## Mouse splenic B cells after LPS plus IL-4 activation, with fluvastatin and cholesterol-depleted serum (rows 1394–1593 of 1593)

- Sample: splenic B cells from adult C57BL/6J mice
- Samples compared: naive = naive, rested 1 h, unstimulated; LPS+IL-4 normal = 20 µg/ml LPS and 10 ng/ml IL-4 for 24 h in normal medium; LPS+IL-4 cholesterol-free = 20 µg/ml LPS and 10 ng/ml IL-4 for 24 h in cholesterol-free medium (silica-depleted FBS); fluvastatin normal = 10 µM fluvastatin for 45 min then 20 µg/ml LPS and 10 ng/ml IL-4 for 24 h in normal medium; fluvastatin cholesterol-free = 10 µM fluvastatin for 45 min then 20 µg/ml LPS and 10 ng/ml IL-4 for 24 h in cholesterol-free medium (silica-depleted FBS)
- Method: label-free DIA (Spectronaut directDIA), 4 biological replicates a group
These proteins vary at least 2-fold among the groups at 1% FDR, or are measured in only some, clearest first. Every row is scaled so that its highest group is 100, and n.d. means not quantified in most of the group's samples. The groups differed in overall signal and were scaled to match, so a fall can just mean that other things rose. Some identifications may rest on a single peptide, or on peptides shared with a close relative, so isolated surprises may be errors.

| Gene | Protein id | Name | naive | LPS+IL-4 normal | LPS+IL-4 cholesterol-free | fluvastatin normal | fluvastatin cholesterol-free |
| --- | --- | --- | --- | --- | --- | --- | --- |
| Nsmaf | O35242 | Protein FAN | 100 | 89 | 82 | 77 | 48 |
| Casc3 | Q8K3W3 | Protein CASC3 | 43 | 73 | 87 | 92 | 100 |
| Mycbp | Q9EQS3 | c-Myc-binding protein | 100 | 79 | 52 | 37 | 99 |
| Kdm2a | P59997 | Lysine-specific demethylase 2A | 100 | 54 | 43 | 56 | 39 |
| Pitpnb | P53811 | Phosphatidylinositol transfer protein beta isoform | 49 | 94 | 100 | 94 | 91 |
| Srgap2 | Q91Z67 | SLIT-ROBO Rho GTPase-activating protein 2 | 47 | 100 | 95 | 94 | 60 |
| Gpr183 | Q3U6B2 | G-protein coupled receptor 183 | 44 | 55 | 45 | 83 | 100 |
| Glrx | Q9QUH0 | Glutaredoxin-1 | 100 | 69 | 55 | 52 | 36 |
| Cenpa | O35216 | Histone H3-like centromeric protein A | 100 | 42 | 44 | 53 | 93 |
| Dhfr | P00375 | Dihydrofolate reductase | 49 | 100 | 89 | 74 | 58 |
| Lmna | P48678 | Prelamin-A/C | 100 | 50 | 44 | 43 | 83 |
| Tmem33 | Q9CR67 | Transmembrane protein 33 | 48 | 67 | 71 | 70 | 100 |
| Mgst1 | Q91VS7 | Microsomal glutathione S-transferase 1 | 100 | 42 | 39 | 38 | 59 |
| Crlf2 | Q8CII9 | Cytokine receptor-like factor 2 | 47 | 72 | 71 | 100 | 92 |
| Diaph2 | O70566 | Protein diaphanous homolog 2 | 44 | 98 | 100 | 84 | 67 |
| Psen1 | P49769 | Presenilin-1 | 47 | 72 | 70 | 74 | 100 |
| Ccdc97 | Q9DBT3 | Coiled-coil domain-containing protein 97 | 37 | 100 | 85 | 74 | 73 |
| Plekho1 | Q9JIY0 | Pleckstrin homology domain-containing family O member 1 | 97 | 100 | 41 | 69 | 37 |
| Dph7 | Q9CYU6 | Diphthine methyltransferase | 100 | 57 | 45 | 61 | 46 |
| Polm | Q9JIW4 | DNA-directed DNA/RNA polymerase mu | 100 | 53 | 58 | 65 | 38 |
| Cenpv | Q9CXS4 | Centromere protein V | 100 | 39 | 39 | 49 | 51 |
| Pla2g15 | Q8VEB4 | Lysosomal phospholipase A and acyltransferase | 100 | 37 | 40 | 56 | 53 |
| Xpo4 | Q9ESJ0 | Exportin-4 | 49 | 100 | 98 | 83 | 70 |
| Vwa5a | Q99KC8 | von Willebrand factor A domain-containing protein 5A | 100 | 69 | 55 | 61 | 49 |
| Gucy2d | A0A0U1RPR8 | Guanylate cyclase D | 37 | 79 | n.d. | n.d. | 100 |
| Wdr24 | Q8CFJ9 | GATOR2 complex protein WDR24 | 100 | 45 | 41 | 41 | 40 |
| Cmc4 | Q61908 | Cx9C motif-containing protein 4 | 75 | 52 | 36 | n.d. | 100 |
| Rps16 | P14131 | Small ribosomal subunit protein uS9 | 47 | 100 | 99 | 80 | 87 |
| Sh3bp5 | Q9Z131 | SH3 domain-binding protein 5 | n.d. | 35 | 40 | 100 | 81 |
| Rcbtb2 | Q99LJ7 | RCC1 and BTB domain-containing protein 2 | 54 | 100 | 91 | 56 | 35 |
| Lig1 | P37913 | DNA ligase 1 | 39 | 100 | 96 | 81 | 61 |
| Tgoln1 | Q62313 | Trans-Golgi network integral membrane protein 1 | 36 | 77 | 66 | 63 | 100 |
| Terf1 | P70371 | Telomeric repeat-binding factor 1 | 100 | 54 | 59 | 49 | 58 |
| Antkmt | Q501J2 | Adenine nucleotide translocase lysine N-methyltransferase | 37 | 81 | 93 | 100 | 85 |
| Znf143 | O70230 | Zinc finger protein 143 | 100 | 59 | 60 | 49 | 62 |
| Psmb6 | Q60692 | Proteasome subunit beta type-6 | 47 | 99 | 98 | 97 | 100 |
| Birc6 | O88738 | Dual E2 ubiquitin-conjugating enzyme/E3 ubiquitin-protein ligase BIRC6 | 34 | 96 | 100 | 79 | 58 |
| Fcrla | Q920A9 | Fc receptor-like A | 100 | 46 | 40 | 50 | 67 |
| Eif2s3x | Q9Z0N1 | Eukaryotic translation initiation factor 2 subunit 3, X-linked | 48 | 97 | 100 | 91 | 88 |
| Shprh | Q7TPQ3 | E3 ubiquitin-protein ligase SHPRH | 38 | 88 | 100 | 80 | 55 |
| Sema4d | O09126 | Semaphorin-4D | 78 | 100 | 64 | 82 | 49 |
| Sft2d1 | Q5SSN7 | Vesicle transport protein SFT2A | 91 | 45 | 46 | 57 | 100 |
| Jpt1 | P97825 | Jupiter microtubule associated homolog 1 | 46 | 100 | 53 | 42 | 35 |
| Usp16 | Q99LG0 | Ubiquitin carboxyl-terminal hydrolase 16 | 44 | 92 | 100 | 85 | 85 |
| Naaa | Q9D7V9 | N-acylethanolamine-hydrolyzing acid amidase | 100 | n.d. | n.d. | 38 | n.d. |
| Txlng | Q8BHN1 | Gamma-taxilin | 47 | 92 | 100 | 77 | 93 |
| Unc119 | Q9Z2R6 | Protein unc-119 homolog A | 100 | 62 | 54 | 56 | 49 |
| Nab1 | Q61122 | NGFI-A-binding protein 1 | 39 | 100 | 93 | 59 | 39 |
| Dnajb12 | Q9QYI4 | DnaJ homolog subfamily B member 12 | 47 | 74 | 67 | 85 | 100 |
| Gys1 | Q9Z1E4 | Glycogen [starch] synthase, muscle | 100 | 62 | 65 | 72 | 49 |
| Dgcr8 | Q9EQM6 | Microprocessor complex subunit DGCR8 | 49 | 96 | 100 | 92 | 97 |
| Dcaf5 | Q80T85 | DDB1- and CUL4-associated factor 5 | 100 | 50 | 40 | 57 | 39 |
| Myo18a | Q9JMH9 | Unconventional myosin-XVIIIa | 100 | 70 | 55 | 81 | 44 |
| Rnf169 | E9Q7F2 | E3 ubiquitin-protein ligase RNF169 | 100 | 56 | 48 | 45 | 46 |
| Fbxl8 | Q8CIG9 | F-box/LRR-repeat protein 8 | 100 | 62 | 59 | 75 | 49 |
| Il1rap | Q61730 | Interleukin-1 receptor accessory protein | 48 | 89 | 94 | 96 | 100 |
| Fbrs | Q8R089 | Probable fibrosin-1 | 44 | 57 | 61 | 52 | 100 |
| Dnttip1 | Q99LB0 | Deoxynucleotidyltransferase terminal-interacting protein 1 | 100 | 48 | 61 | 52 | 52 |
| Abraxas1 | Q8BPZ8 | BRCA1-A complex subunit Abraxas 1 | 100 | 49 | 49 | 51 | 59 |
| Gsto1 | O09131 | Glutathione S-transferase omega-1 | 38 | 99 | 98 | 100 | 90 |
| Nckipsd | Q9ESJ4 | NCK-interacting protein with SH3 domain | 59 | 71 | 45 | 100 | 42 |
| Wdr11 | Q8K1X1 | WD repeat-containing protein 11 | 83 | 100 | 91 | 90 | 38 |
| Rbks | Q8R1Q9 | Ribokinase | 100 | 79 | 68 | 77 | 40 |
| Ppfibp2 | O35711 | Liprin-beta-2 | 38 | 99 | 100 | 89 | 88 |
| Cpm | Q80V42 | Carboxypeptidase M | 100 | 43 | 37 | 53 | 45 |
| Lrrc14 | Q8VC16 | Leucine-rich repeat-containing protein 14 | 42 | 88 | 79 | 100 | 83 |
| Dalrd3 | Q6PJN8 | DALR anticodon-binding domain-containing protein 3 | 48 | 100 | 63 | 58 | 37 |
| Malt1 | Q2TBA3 | Mucosa-associated lymphoid tissue lymphoma translocation protein 1 homolog | 100 | 57 | 48 | 73 | 61 |
| Anxa2 | P07356 | Annexin A2 | 88 | 50 | 37 | 64 | 100 |
| R3hdm1 | B9EHE8 | B9R3hdm1 protein | 44 | 87 | 100 | 91 | 93 |
| Galnt12 | Q8BGT9 | Polypeptide N-acetylgalactosaminyltransferase 12 | 100 | 51 | 60 | 44 | n.d. |
| Atp5pf | P97450 | ATP synthase peripheral stalk subunit F6, mitochondrial | 53 | 90 | 43 | 37 | 100 |
| Bicra | F8VPZ9 | BRD4-interacting chromatin-remodeling complex-associated protein | 100 | 49 | 51 | 59 | 52 |
| Bicral | Q8CHH5 | BRD4-interacting chromatin-remodeling complex-associated protein-like | 100 | 49 | 39 | 59 | 49 |
| Parp4 | E9PYK3 | Protein mono-ADP-ribosyltransferase PARP4 | 45 | 75 | 75 | 100 | 61 |
| Zbtb2 | Q3V3W4 | Q3V3Zinc finger and BTB domain containing 2 | 100 | 45 | 52 | 54 | 63 |
| Arhgap11a | Q80Y19 | Rho GTPase-activating protein 11A | 39 | 100 | 95 | 64 | n.d. |
| Ntaq1 | Q80WB5 | Protein N-terminal glutamine amidohydrolase | 68 | 100 | 59 | 63 | 38 |
| Gbp5 | Q8CFB4 | Guanylate-binding protein 5 | 40 | 94 | 100 | 43 | 45 |
| Mybl2 | P48972 | Myb-related protein B | n.d. | 83 | 100 | 47 | 40 |
| H2ax | P27661 | Histone H2AX | 100 | 46 | 49 | 54 | 52 |
| Cox7a2l | Q61387 | Cytochrome c oxidase subunit 7A2-like, mitochondrial | 39 | 93 | 100 | 89 | 79 |
| Thap11 | Q9JJD0 | THAP domain-containing protein 11 | 100 | 48 | 50 | 64 | 64 |
| Tnks1bp1 | P58871 | 182 kDa tankyrase-1-binding protein | 100 | 51 | 55 | 68 | 41 |
| Pik3cg | Q9JHG7 | Phosphatidylinositol 4,5-bisphosphate 3-kinase catalytic subunit gamma isoform | 100 | 55 | 63 | 58 | 41 |
| Rab32 | Q9CZE3 | Ras-related protein Rab-32 | 100 | 45 | 45 | 43 | 44 |
| Fndc3a | Q8BX90 | Fibronectin type-III domain-containing protein 3A | 78 | 58 | 59 | 42 | 100 |
| Psmg2 | Q9EST4 | Proteasome assembly chaperone 2 | 45 | 100 | 97 | 77 | 79 |
| Nfatc2 | Q60591 | Nuclear factor of activated T-cells, cytoplasmic 2 | 100 | 53 | 46 | 63 | 51 |
| Timm13 | P62075 | Mitochondrial import inner membrane translocase subunit Tim13 | 44 | 100 | 75 | 56 | 94 |
| Rcc1l | Q9CYF5 | RCC1-like G exchanging factor-like protein | 47 | 88 | 89 | 89 | 100 |
| Tgtp2/Tgtp1 | Q3T9E4 | T-cell-specific guanine nucleotide triphosphate-binding protein 2 | 100 | 69 | 58 | 68 | 43 |
| Casp7 | P97864 | Caspase-7 | 100 | 87 | 80 | 58 | 45 |
| Fdx2 | Q9CPW2 | Ferredoxin-2, mitochondrial | 40 | 100 | 96 | 65 | 57 |
| Q8BGC1 | Q8BGC1 | UPF0489 protein C5orf22 homolog | 55 | 100 | 82 | 77 | 44 |
| Ccdc137 | Q8R0K4 | Coiled-coil domain-containing protein 137 | 48 | 72 | 77 | 60 | 100 |
| Fam169b | Q8CHT6 | Protein FAM169B | 65 | 100 | 93 | 64 | 40 |
| Zftraf1 | P0DW87 | Zinc finger TRAF-type-containing protein 1 | 100 | 65 | 45 | 61 | 56 |
| Tmsb4x | P20065 | Thymosin beta-4 | 87 | 100 | 55 | 39 | 74 |
| Ube2o | Q6ZPJ3 | (E3-independent) E2 ubiquitin-conjugating enzyme UBE2O | 49 | 100 | 100 | 89 | 76 |
| Zzef1 | Q5SSH7 | Zinc finger ZZ-type and EF-hand domain-containing protein 1 | 100 | 75 | 60 | 73 | 42 |
| Q9CRW3 | Q9CRW3 | UPF0538 protein C2orf76 homolog | 86 | 100 | 95 | 74 | 42 |
| Tsr2 | Q8C8T8 | Pre-rRNA-processing protein TSR2 homolog | 43 | 100 | 66 | 64 | 49 |
| Clcn6 | O35454 | H(+)/Cl(-) exchange transporter 6 | n.d. | 43 | 100 | 99 | 98 |
| Ercc1 | P07903 | DNA excision repair protein ERCC-1 | 100 | 63 | 58 | 71 | 41 |
| Slc15a4 | Q91W98 | Solute carrier family 15 member 4 | 100 | 45 | 45 | 45 | 63 |
| Fam76a | Q922G2 | Protein FAM76A | 82 | 40 | 78 | 100 | 46 |
| Clcn3 | P51791 | H(+)/Cl(-) exchange transporter 3 | 45 | 67 | 64 | 84 | 100 |
| Trim5 | E9PV98 | E9Tripartite motif-containing 5 | 100 | 72 | 67 | 68 | 48 |
| Nuf2 | Q99P69 | Kinetochore protein Nuf2 | n.d. | 100 | 97 | 40 | n.d. |
| Ska3 | Q8C263 | SKA complex subunit 3 | n.d. | 100 | 92 | 41 | n.d. |
| Hacd2 | Q9D3B1 | Very-long-chain (3R)-3-hydroxyacyl-CoA dehydratase 2 | 83 | 45 | 54 | 61 | 100 |
| Vav2 | Q60992 | Guanine nucleotide exchange factor VAV2 | 87 | 100 | 92 | 97 | 44 |
| Chchd6 | Q91VN4 | MICOS complex subunit Mic25 | 44 | 74 | 83 | 81 | 100 |
| Ascc1 | Q9D8Z1 | Activating signal cointegrator 1 complex subunit 1 | 50 | 94 | 100 | 89 | 79 |
| Ly6e | Q64253 | Lymphocyte antigen 6E | 47 | 100 | 70 | 75 | 50 |
| Tpx2 | A2APB8 | Targeting protein for Xklp2 | n.d. | 100 | 99 | 69 | 39 |
| Flnc | Q8VHX6 | Filamin-C | 100 | 67 | 49 | 80 | 68 |
| Phf20l1 | Q8CCJ9 | PHD finger protein 20-like protein 1 | 100 | 52 | 62 | 53 | 47 |
| Pih1d1 | Q9CQJ2 | PIH1 domain-containing protein 1 | 49 | 100 | 90 | 80 | 56 |
| Ralgapa1 | Q6GYP7 | Ral GTPase-activating protein subunit alpha-1 | 49 | 100 | 99 | 80 | 53 |
| Pdrg1 | P59048 | p53 and DNA damage-regulated protein 1 | 41 | 71 | 96 | 100 | 74 |
| Pfdn4 | E9Q6U4 | E9Q6Prefoldin subunit 4 | 51 | 100 | 49 | 44 | 50 |
| Tle4 | Q62441 | Transducin-like enhancer protein 4 | 47 | 73 | 100 | 82 | 92 |
| Pmm1 | O35621 | Phosphomannomutase 1 | n.d. | 95 | 100 | 54 | 45 |
| Fbxl6 | Q9QXW0 | F-box/LRR-repeat protein 6 | 48 | 92 | 100 | 80 | 89 |
| Tbxas1 | P36423 | Thromboxane-A synthase | 100 | n.d. | n.d. | n.d. | 49 |
| Tbcc | Q8VCN9 | Tubulin-specific chaperone C | 100 | 88 | 79 | 81 | 42 |
| Dusp3 | Q9D7X3 | Dual specificity protein phosphatase 3 | 100 | 45 | 45 | 59 | 41 |
| Gba1 | P17439 | Lysosomal acid glucosylceramidase | 48 | 58 | 73 | 80 | 100 |
| Prex1 | Q69ZK0 | Phosphatidylinositol 3,4,5-trisphosphate-dependent Rac exchanger 1 protein | 62 | 100 | 78 | 91 | 49 |
| Mpi | Q924M7 | Mannose-6-phosphate isomerase | 100 | 69 | 62 | 67 | 47 |
| Polr2l | P62876 | DNA-directed RNA polymerases I, II, and III subunit RPABC5 | 55 | 100 | 74 | 68 | 49 |
| Abracl | Q4KML4 | Costars family protein ABRACL | 61 | 100 | 76 | 72 | 41 |
| Ankrd27 | Q3UMR0 | Ankyrin repeat domain-containing protein 27 | 45 | 70 | 100 | 48 | 46 |
| Hmgxb4 | Q80Y32 | Q80HMG box domain containing 4 | 100 | 49 | 53 | 63 | 59 |
| Gtf2ird2 | Q99NI3 | General transcription factor II-I repeat domain-containing protein 2 | 100 | 45 | 56 | 56 | 68 |
| Chek1 | O35280 | Serine/threonine-protein kinase Chk1 | n.d. | 95 | 100 | 74 | 51 |
| Pgap3 | A2A559 | GPI-specific phospholipase A2-like PGAP3 | 100 | 48 | 42 | 63 | 53 |
| Stambp | Q9CQ26 | STAM-binding protein | 48 | 100 | 83 | 94 | 51 |
| Ano10 | Q8BH79 | Anoctamin-10 | 100 | 50 | 49 | 64 | 67 |
| Pphln1 | Q8K2H1 | Periphilin-1 | 43 | 73 | 75 | 65 | 100 |
| Rpl37 | Q9D823 | Large ribosomal subunit protein eL37 | 44 | 100 | 52 | 85 | 47 |
| Agap3 | Q8VHH5 | Arf-GAP with GTPase, ANK repeat and PH domain-containing protein 3 | 42 | 80 | 83 | 100 | 58 |
| Firrm | Q3TQQ9 | FIGNL1-interacting regulator of recombination and mitosis | n.d. | 100 | 44 | 56 | n.d. |
| H6pd | Q8CFX1 | GDH/6PGL endoplasmic bifunctional protein | 100 | 59 | 42 | 59 | 51 |
| Yif1a | Q91XB7 | Protein YIF1A | 50 | 53 | 79 | 90 | 100 |
| H3-5/H3-3a | P02301 | Histone H3.3C | 100 | 44 | 43 | 67 | 83 |
| Dync1li2 | Q6PDL0 | Cytoplasmic dynein 1 light intermediate chain 2 | 49 | 90 | 85 | 100 | 78 |
| Srd5a3 | Q9WUP4 | Polyprenal reductase | 100 | 47 | 54 | 54 | 73 |
| Cnep1r1 | Q3UJ81 | Nuclear envelope phosphatase-regulatory subunit 1 | 43 | 85 | 62 | 77 | 100 |
| Ppm1m | Q8BU27 | Protein phosphatase 1M | 100 | 59 | 62 | 46 | 52 |
| Retreg1 | Q8VE91 | Reticulophagy regulator 1 | 44 | 85 | 77 | 100 | 86 |
| Erh | P84089 | Enhancer of rudimentary homolog | 70 | 100 | 66 | 48 | 75 |
| Iqcb1 | Q8BP00 | IQ calmodulin-binding motif-containing protein 1 | 44 | 100 | 95 | 86 | 72 |
| Prmt9 | Q3U3W5 | Protein arginine N-methyltransferase 9 | 100 | 90 | 83 | 72 | 46 |
| Coq8a | Q60936 | Atypical kinase COQ8A, mitochondrial | 100 | 44 | 57 | 50 | 56 |
| Rflnb | Q5SVD0 | Refilin-B | 83 | 94 | 78 | 100 | 44 |
| Arg1 | Q61176 | Arginase-1 | 94 | 48 | 52 | 54 | 100 |
| Actbl2 | Q8BFZ3 | Beta-actin-like protein 2 | 100 | 83 | 69 | 86 | 45 |
| Yeats2 | Q3TUF7 | YEATS domain-containing protein 2 | 50 | 90 | 100 | 73 | 71 |
| Bcl2a1 | Q07440 | Bcl-2-related protein A1 | n.d. | 99 | 100 | 50 | 73 |
| Znf511 | Q6P0X2 | Zinc finger protein 511 | 47 | 78 | 100 | 98 | 69 |
| Tyw5 | A2RSX7 | tRNA wybutosine-synthesizing protein 5 | 66 | 100 | 88 | 84 | 47 |
| Flot1 | O08917 | Flotillin-1 | 100 | 44 | 46 | 62 | 50 |
| Pik3c2a | Q61194 | Phosphatidylinositol 4-phosphate 3-kinase C2 domain-containing subunit alpha | 48 | 86 | 100 | 82 | 76 |
| Rpl10 | Q6ZWV3 | Large ribosomal subunit protein uL16 | 50 | 92 | 100 | 76 | 79 |
| Rab30 | Q923S9 | Ras-related protein Rab-30 | 100 | 49 | 48 | 49 | 51 |
| Tcf12 | Q61286 | Transcription factor 12 | 44 | 92 | 100 | 81 | 64 |
| Mknk1 | O08605 | MAP kinase-interacting serine/threonine-protein kinase 1 | 45 | 70 | 100 | 68 | 55 |
| Nmnat1 | Q9EPA7 | Nicotinamide/nicotinic acid mononucleotide adenylyltransferase 1 | 45 | 86 | 100 | 75 | 93 |
| Q8VE95 | Q8VE95 | UPF0598 protein C8orf82 homolog | 100 | 53 | 61 | 49 | 73 |
| Tdp1 | Q8BJ37 | Tyrosyl-DNA phosphodiesterase 1 | 49 | 96 | 100 | 86 | 75 |
| B2m | P01887 | Beta-2-microglobulin | 56 | 78 | 59 | 49 | 100 |
| Setd3 | Q91WC0 | Actin-histidine N-methyltransferase | 49 | 100 | 90 | 95 | 78 |
| Ferry3 | Q91YN0 | FERRY endosomal RAB5 effector complex subunit 3 | 100 | 95 | 68 | 93 | 45 |
| Rpl29 | P47915 | Large ribosomal subunit protein eL29 | 49 | 89 | 100 | 76 | 90 |
| Msh3 | P13705 | DNA mismatch repair protein Msh3 | 100 | 69 | 64 | 50 | 48 |
| Pus3 | Q9JI38 | tRNA pseudouridine(38/39) synthase | 49 | 73 | 100 | 63 | 76 |
| Mafg | O54790 | Transcription factor MafG | 49 | 61 | 69 | 67 | 100 |
| Cmc2 | Q8K199 | COX assembly mitochondrial protein 2 homolog | 100 | 93 | 86 | 47 | 90 |
| Rdh12 | Q8BYK4 | Retinol dehydrogenase 12 | 100 | 52 | 47 | 63 | 86 |
| Hsdl1 | Q8BTX9 | Inactive hydroxysteroid dehydrogenase-like protein 1 | 80 | 50 | 59 | 72 | 100 |
| Ndrg3 | Q9QYF9 | Protein NDRG3 | 47 | 100 | 84 | 81 | 50 |
| Xpo6 | Q924Z6 | Exportin-6 | 48 | 99 | 100 | 92 | 68 |
| Rmnd1 | Q8CI78 | Required for meiotic nuclear division protein 1 homolog | 100 | 47 | 50 | 47 | 61 |
| Setd1b | Q8CFT2 | Histone-lysine N-methyltransferase SETD1B | 100 | 60 | 65 | 66 | 49 |
| Endod1 | Q8C522 | Endonuclease domain-containing 1 protein | 100 | 55 | 49 | 54 | 49 |
| Polr1h | Q791N7 | DNA-directed RNA polymerase I subunit RPA12 | 49 | 58 | 65 | 60 | 100 |
| Znf706 | Q9D115 | Zinc finger protein 706 | 100 | 57 | 47 | 49 | 59 |
| Mtnd5 | P03921 | NADH-ubiquinone oxidoreductase chain 5 | 72 | 56 | 49 | 61 | 100 |
| Hmmr | Q00547 | Hyaluronan mediated motility receptor | n.d. | 98 | 100 | 48 | n.d. |
| Ube2j2 | Q6P073 | Ubiquitin-conjugating enzyme E2 J2 | 49 | 75 | 79 | 71 | 100 |
| Cd55 | Q61475 | Complement decay-accelerating factor, GPI-anchored | 90 | 50 | 50 | 100 | 99 |
| Pagr1a | Q99L02 | PAXIP1-associated glutamate-rich protein 1A | 100 | 73 | 50 | 54 | 53 |
| Kif23 | E9Q5G3 | Kinesin-like protein KIF23 | n.d. | 70 | 100 | 34 | n.d. |
| Lad1 | P57016 | Ladinin-1 | n.d. | 66 | 100 | 60 | 89 |
| Kdm6b | Q5NCY0 | Lysine-specific demethylase 6B | n.d. | 62 | 100 | 61 | 77 |
| Nfil3 | O08750 | Nuclear factor interleukin-3-regulated protein | n.d. | 86 | 100 | 78 | 84 |
| Ca1 | P13634 | Carbonic anhydrase 1 | 100 | n.d. | n.d. | n.d. | n.d. |